## Central carbon metabolites in rat bone mesenchymal stem cells grown on plain and modified titanium surfaces

Primary bone-derived mesenchymal stem cells from young male rats were grown for a week on one of four titanium substrates. The substrates were plain foil, acid-etched titanium, etched titanium carrying a polydopamine layer loaded with BPTES, and the same BPTES surface with an added chitosan/poly(γ-glutamate) multilayer. BPTES is an allosteric inhibitor of glutaminase 1, the enzyme that turns glutamine into glutamate to feed the TCA cycle, and the poly(γ-glutamate) coating was designed as a glutamate-based carbon source. Sugars, sugar phosphates, organic acids and related central carbon metabolites were quantified by targeted LC-MS/MS after 3-nitrophenylhydrazine derivatization.

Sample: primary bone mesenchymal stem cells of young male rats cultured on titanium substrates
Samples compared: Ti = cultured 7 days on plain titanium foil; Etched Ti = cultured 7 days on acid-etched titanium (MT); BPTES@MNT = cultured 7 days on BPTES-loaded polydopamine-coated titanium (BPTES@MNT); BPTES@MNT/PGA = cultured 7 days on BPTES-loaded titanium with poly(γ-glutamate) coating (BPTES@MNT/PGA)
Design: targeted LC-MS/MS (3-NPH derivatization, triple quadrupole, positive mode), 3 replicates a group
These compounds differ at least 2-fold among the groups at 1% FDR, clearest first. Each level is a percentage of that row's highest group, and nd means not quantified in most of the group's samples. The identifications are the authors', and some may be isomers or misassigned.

| name | Ti | Etched Ti | BPTES@MNT | BPTES@MNT/PGA |
| --- | --- | --- | --- | --- |
| Glucose | 100 | 94 | 29 | 39 |
| Itaconic acid | 100 | 75 | 49 | 22 |
| Lipoic acid | 100 | 57 | 65 | 34 |
| Galactose | 100 | 68 | 41 | 43 |
| Glucose 1-phosphate | 100 | 92 | 40 | 46 |
| Malic acid | 77 | 100 | 40 | 90 |
| 3-Aminoisobutanoic acid | 100 | 69 | 68 | 42 |
| Glucose 6-phosphate | 100 | 70 | 43 | 47 |
| Fumaric acid | 65 | 100 | 43 | 89 |
| Fructose 6-phosphate | 100 | 72 | 45 | 50 |
| Ribose 5-phosphate | 100 | 77 | 62 | 48 |
| Methylmalonic acid | 96 | 46 | 100 | 95 |

Free glucose and the hexose phosphates (glucose 1-phosphate, glucose 6-phosphate, fructose 6-phosphate), together with ribose 5-phosphate, are highest in cells on plain titanium and lower on both BPTES-bearing surfaces. Malate and fumarate behave differently: they peak on etched titanium and stay high on the surface with the poly(γ-glutamate) layer, but fall on the BPTES surface without it, which fits glutamate from the coating feeding the TCA cycle while glutaminase is inhibited. The modified surfaces differ from plain titanium in several layers (etching, aminosilane, polydopamine, chitosan), not only the drug, and these are steady-state amounts, not pathway fluxes.